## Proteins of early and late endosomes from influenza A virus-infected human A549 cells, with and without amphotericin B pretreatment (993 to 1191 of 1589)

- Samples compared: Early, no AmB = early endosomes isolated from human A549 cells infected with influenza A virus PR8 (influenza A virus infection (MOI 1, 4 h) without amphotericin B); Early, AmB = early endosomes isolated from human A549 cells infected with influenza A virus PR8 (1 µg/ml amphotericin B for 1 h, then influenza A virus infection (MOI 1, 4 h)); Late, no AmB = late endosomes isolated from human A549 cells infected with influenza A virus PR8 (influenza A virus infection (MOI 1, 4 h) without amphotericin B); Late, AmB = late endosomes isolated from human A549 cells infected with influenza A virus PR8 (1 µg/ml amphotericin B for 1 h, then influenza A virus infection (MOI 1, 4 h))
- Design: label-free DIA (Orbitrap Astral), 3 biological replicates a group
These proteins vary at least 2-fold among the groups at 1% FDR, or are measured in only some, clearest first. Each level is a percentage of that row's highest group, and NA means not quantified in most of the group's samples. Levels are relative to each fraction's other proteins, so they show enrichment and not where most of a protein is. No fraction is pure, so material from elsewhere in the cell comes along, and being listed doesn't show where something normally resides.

gene	protein	Early, no AmB	Early, AmB	Late, no AmB	Late, AmB
ATG101	Autophagy-related protein 101	37	41	100	87
DAZAP1	DAZ-associated protein 1	68	100	44	32
PLPP2	Phospholipid phosphatase 2	50	39	78	100
DDHD2	Triacylglycerol hydrolase DDHD2	42	54	96	100
NAT10	RNA cytidine acetyltransferase	100	91	57	46
GPC1	Glypican-1	89	100	59	45
BROX	BRO1 domain-containing protein BROX	41	47	84	100
ADD1	Alpha-adducin	90	100	51	50
ORC3	Origin recognition complex subunit 3	22	68	100	97
COL6A2	Collagen alpha-2(VI) chain	25	29	100	80
BST1	ADP-ribosyl cyclase/cyclic ADP-ribose hydrolase 2	40	34	96	100
C1orf122	Uncharacterized protein C1orf122	77	100	27	36
DDB1	DNA damage-binding protein 1	49	56	100	93
PKP4	Plakophilin-4	100	92	47	44
C17orf75	Protein Njmu-R1	48	53	100	70
ABHD13	Protein ABHD13	100	64	27	35
ETFA	Electron transfer flavoprotein subunit alpha, mitochondrial	39	53	88	100
KIAA1549	UPF0606 protein KIAA1549	100	93	49	42
LAP3	Cytosol aminopeptidase	48	66	80	100
SLC9A6	Sodium/hydrogen exchanger 6	100	99	56	49
MTDH	Protein LYRIC	100	76	59	44
LMNB1	Lamin-B1	48	45	97	100
TOMM70	Mitochondrial import receptor subunit TOM70	100	78	59	41
MYH4	Myosin-4	34	36	100	96
CDC5L	Cell division cycle 5-like protein	100	88	52	41
ACO1	Cytoplasmic aconitate hydratase	48	67	71	100
EHMT1	Histone-lysine N-methyltransferase EHMT1	26	30	100	97
PLEKHM1	Pleckstrin homology domain-containing family M member 1	65	41	91	100
RAB26	Ras-related protein Rab-26	59	48	89	100
DKFZp781E0833	Uncharacterized protein DKFZp781E0833	32	38	92	100
PDLIM1	PDZ and LIM domain protein 1	83	100	44	53
MTMR4	Phosphatidylinositol-3,5-bisphosphate 3-phosphatase MTMR4	46	51	87	100
TSR1	Pre-rRNA-processing protein TSR1 homolog	90	100	52	48
SNF8	Vacuolar-sorting protein SNF8	45	38	100	70
HNRNPUL1	Heterogeneous nuclear ribonucleoprotein U-like protein 1	100	94	47	45
CCZ1B/CCZ1	Vacuolar fusion protein CCZ1 homolog B	46	41	100	77
ATG5	Autophagy protein 5	40	63	86	100
CGN	Cingulin	100	100	41	54
TMEM219	Insulin-like growth factor-binding protein 3 receptor	47	45	100	58
ACADVL	Very long-chain specific acyl-CoA dehydrogenase, mitochondrial	46	50	98	100
TLN2	Talin-2	100	89	50	44
CAV2	Caveolin-2	37	100	31	82
LUM	Lumican	37	29	100	83
ERMP1	Endoplasmic reticulum metallopeptidase 1	63	46	100	100
RPL5	Large ribosomal subunit protein uL18	87	100	49	61
GCNT3	Beta-1,3-galactosyl-O-glycosyl-glycoprotein beta-1,6-N-acetylglucosaminyltransferase 3	92	100	49	46
LRFN1	Leucine-rich repeat and fibronectin type III domain-containing protein 1	100	76	56	42
ENDOG	Endonuclease G, mitochondrial	100	93	37	28
MYOM2	Myomesin-2	26	42	100	48
DIP2C	Disco-interacting protein 2 homolog C	100	94	47	49
ETFB	Electron transfer flavoprotein subunit beta	46	54	80	100
COL18A1	Collagen alpha-1(XVIII) chain	59	46	100	91
RPL26	Large ribosomal subunit protein uL24	93	100	47	50
CRACD	Capping protein-inhibiting regulator of actin dynamics	100	95	40	30
GLG1	Golgi apparatus protein 1	100	89	52	45
TGFBR3	Transforming growth factor beta receptor type 3	84	100	46	45
STAU2	Double-stranded RNA-binding protein Staufen homolog 2	100	88	43	47
IRAK2	Interleukin-1 receptor-associated kinase-like 2	43	43	87	100
TNFAIP1	BTB/POZ domain-containing adapter for CUL3-mediated RhoA degradation protein 2	100	89	45	42
PSMB8	Proteasome subunit beta type-8	48	50	91	100
ITPR2	Inositol 1,4,5-trisphosphate-gated calcium channel ITPR2	100	82	46	36
CCDC85C	Coiled-coil domain-containing protein 85C	100	88	49	39
GOLM1	Golgi membrane protein 1	100	93	59	46
KLK11	Kallikrein-11	42	29	55	100
RPL36AL	Ribosomal protein eL42-like	95	100	39	42
A4GALT	Lactosylceramide 4-alpha-galactosyltransferase	100	73	34	34
RAB9A	Ras-related protein Rab-9A	36	41	100	96
OGN	Mimecan	27	33	100	83
UST	Uronyl 2-sulfotransferase	100	91	38	39
CCDC80	Coiled-coil domain-containing protein 80	100	80	49	34
CLCN4	H(+)/Cl(-) exchange transporter 4	49	41	100	88
B3KNG6	cDNA FLJ14554 fis, clone NT2RM2001839, highly similar to Calumenin	100	97	53	41
ANXA7	Annexin A7	47	53	81	100
PSD3	PH and SEC7 domain-containing protein 3	100	77	47	44
VPS37A	Vacuolar protein sorting-associated protein 37A	42	54	73	100
EVA1C	Protein eva-1 homolog C	100	99	39	46
TOLLIP	Toll-interacting protein	53	41	85	100
CORO1B	Coronin-1B	95	100	53	45
RPS19	Small ribosomal subunit protein eS19	100	95	57	50
PRPF19	Pre-mRNA-processing factor 19	100	91	54	45
SPART	Spartin	47	55	80	100
LSR	Lipolysis-stimulated lipoprotein receptor	100	92	46	51
PHLDB2	Pleckstrin homology-like domain family B member 2	100	84	52	43
FAM107B	Protein FAM107B	97	100	46	52
MITD1	MIT domain-containing protein 1	33	34	84	100
HTRA1	Serine protease HTRA1	100	83	67	41
OPN3	Opsin-3	33	47	64	100
TIMM13	Mitochondrial import inner membrane translocase subunit Tim13	100	75	45	37
H2AZ1/H2AZ2	Histone H2A.Z	41	42	100	88
MARK3	MAP/microtubule affinity-regulating kinase 3	100	94	46	56
PITHD1	PITH domain-containing protein 1	41	41	97	100
PCDHB2	Protocadherin beta-2	80	100	NA	31
NEU2	Sialidase-2	45	29	84	100
MACROH2A2	Core histone macro-H2A.2	38	35	100	82
EHD2	EH domain-containing protein 2	100	65	74	44
ECI2	Enoyl-CoA delta isomerase 2	100	78	37	36
SCYL3	Protein-associating with the carboxyl-terminal domain of ezrin	32	31	100	35
PLCB4	1-phosphatidylinositol 4,5-bisphosphate phosphodiesterase beta-4	100	74	48	51
REXO2	Oligoribonuclease, mitochondrial	32	40	71	100
GSTP1	Glutathione S-transferase P	43	47	94	100
WAC	WW domain-containing adapter protein with coiled-coil	45	44	100	85
PES1	Pescadillo homolog	100	95	56	43
PTGR1	Prostaglandin reductase 1	47	60	82	100
YOD1	Ubiquitin thioesterase OTU1	34	32	86	100
RAB2B	Ras-related protein Rab-2B	44	43	85	100
TSKU	Tsukushi	94	100	49	35
CLCN3	H(+)/Cl(-) exchange transporter 3	46	41	100	83
LHPP	Phospholysine phosphohistidine inorganic pyrophosphate phosphatase	37	35	100	84
LRP10	Low-density lipoprotein receptor-related protein 10	89	100	49	66
AHCTF1	Protein ELYS	49	36	100	84
TRIOBP	TRIO and F-actin-binding protein	95	100	47	57
CWC25	Pre-mRNA-splicing factor CWC25 homolog	100	80	31	NA
PRSS23	Serine protease 23	96	100	46	36
PTGR2	Prostaglandin reductase 2	38	48	100	89
CCAR2	Cell cycle and apoptosis regulator protein 2	100	96	56	49
LRP4	Low-density lipoprotein receptor-related protein 4	100	99	44	49
ZYG11B	Protein zyg-11 homolog B	43	41	70	100
MYH7	Myosin-7	35	34	100	75
MCAT	Malonyl-CoA-acyl carrier protein transacylase, mitochondrial	51	44	100	82
HNRNPDL	Heterogeneous nuclear ribonucleoprotein D-like	100	89	59	45
RASSF8	Ras association domain-containing protein 8	99	100	37	34
RDH13	Retinol dehydrogenase 13	42	45	100	74
SLC25A17	Peroxisomal membrane protein PMP34	100	84	32	32
CASD1	N-acetylneuraminate (7)9-O-acetyltransferase	100	95	35	50
ESRP1	Epithelial splicing regulatory protein 1	30	44	NA	100
RPL18A	Large ribosomal subunit protein eL20	100	80	45	47
ARHGDIA	Rho GDP-dissociation inhibitor 1	47	60	77	100
USP6NL	USP6 N-terminal-like protein	100	99	47	49
COG6	Conserved oligomeric Golgi complex subunit 6	66	100	37	49
CHMP1A	Charged multivesicular body protein 1a	63	50	100	83
YY1	Transcriptional repressor protein YY1	26	26	87	100
SPPL3	Signal peptide peptidase-like 3	99	100	59	45
ACY1	Aminoacylase-1	45	61	93	100
TMEM87B	Transmembrane protein 87B	35	35	100	62
VAT1	Synaptic vesicle membrane protein VAT-1 homolog	54	47	100	92
MTCL1	Microtubule cross-linking factor 1	88	100	45	52
PKP1	Plakophilin-1	36	28	100	73
RBM39	RNA-binding protein 39	100	97	43	49
SEZ6L2	Seizure 6-like protein 2	100	94	50	47
AGT	Angiotensinogen	33	33	79	100
SRSF11	Serine/arginine-rich splicing factor 11	71	100	47	37
AMOTL2	Angiomotin-like protein 2	96	100	47	41
SERPINB13	Serpin B13	30	31	86	100
SCN2A	Sodium channel protein type 2 subunit alpha	25	46	98	100
RAP1BL/RAP1B	Ras-related protein Rap-1b-like protein	53	46	100	93
RHOT1	Mitochondrial Rho GTPase 1	100	65	46	41
HK1	Hexokinase-1	100	78	56	46
KLHL12	Kelch-like protein 12	36	35	96	100
MME	Neprilysin	45	36	100	100
FDPS	Farnesyl pyrophosphate synthase	48	59	66	100
SDC1	Syndecan-1	98	100	52	43
LONP2	Lon protease homolog 2, peroxisomal	100	80	38	45
RPL19	Large ribosomal subunit protein eL19	99	100	51	47
IPP	Actin-binding protein IPP	NA	28	100	84
ANKH	Mineralization regulator ANKH	52	45	100	94
NPM1	Nucleophosmin	92	100	39	49
CNN2	Calponin-2	100	79	37	39
ACAD11	Acyl-CoA dehydrogenase family member 11	100	77	38	39
SGK3	Serine/threonine-protein kinase Sgk3	99	100	34	65
IAH1	Isoamyl acetate-hydrolyzing esterase 1 homolog	50	39	75	100
GOT2	Aspartate aminotransferase, mitochondrial	48	53	92	100
TBC1D17	TBC1 domain family member 17	44	53	83	100
HEBP2	Heme-binding protein 2	41	59	87	100
DDX23	Probable ATP-dependent RNA helicase DDX23	100	84	53	43
ANP32B	Acidic leucine-rich nuclear phosphoprotein 32 family member B	100	94	49	54
RAB11A	Ras-related protein Rab-11A	47	49	100	81
ROGDI	Protein rogdi homolog	45	34	100	79
SCGB2A1	Mammaglobin-B	45	31	100	87
AFAP1	Actin filament-associated protein 1	98	100	51	44
MRC2	C-type mannose receptor 2	100	90	51	44
ERICH1	Glutamate-rich protein 1	100	95	33	34
MIA3	Transport and Golgi organization protein 1 homolog	100	70	55	46
NOC3L	Nucleolar complex protein 3 homolog	100	83	60	39
NUP153	Nuclear pore complex protein Nup153	49	47	100	80
TYSND1	Peroxisomal leader peptide-processing protease	100	82	55	45
BCAM	Basal cell adhesion molecule	100	89	52	46
TANC1	Protein TANC1	100	99	50	54
HMMR	Hyaluronan mediated motility receptor	91	100	53	47
GATM	Glycine amidinotransferase, mitochondrial	27	40	72	100
CHI3L1	Chitinase-3-like protein 1	54	30	100	86
RAPH1	Ras-associated and pleckstrin homology domains-containing protein 1	100	97	44	52
ST8SIA4	CMP-N-acetylneuraminate-poly-alpha-2,8-sialyltransferase	100	86	54	42
TMEM87A	Transmembrane protein 87A	45	41	100	74
SF3A3	Splicing factor 3A subunit 3	98	100	62	44
PCDHGB1	Protocadherin gamma-B1	100	89	50	27
SERPINA12	Serpin A12	43	31	100	69
M6PR	Cation-dependent mannose-6-phosphate receptor	100	78	60	40
RAB3A	Ras-related protein Rab-3A	49	50	96	100
SERPINB2	Plasminogen activator inhibitor 2	41	32	100	75
PFAS	Phosphoribosylformylglycinamidine synthase	49	63	86	100
FRG1	Protein FRG1	94	100	44	38
COG7	Conserved oligomeric Golgi complex subunit 7	68	100	41	43
CKMT2	Creatine kinase S-type, mitochondrial	NA	NA	100	14
USP10	Ubiquitin carboxyl-terminal hydrolase 10	94	100	49	53
GSTK1	Glutathione S-transferase kappa 1	100	78	47	47
TMEM59	Transmembrane protein 59	74	100	49	85
TYW5	tRNA wybutosine-synthesizing protein 5	35	56	60	100
PCDHA12	Protocadherin alpha-12	85	100	35	NA
SLC44A3	Choline transporter-like protein 3	100	64	31	28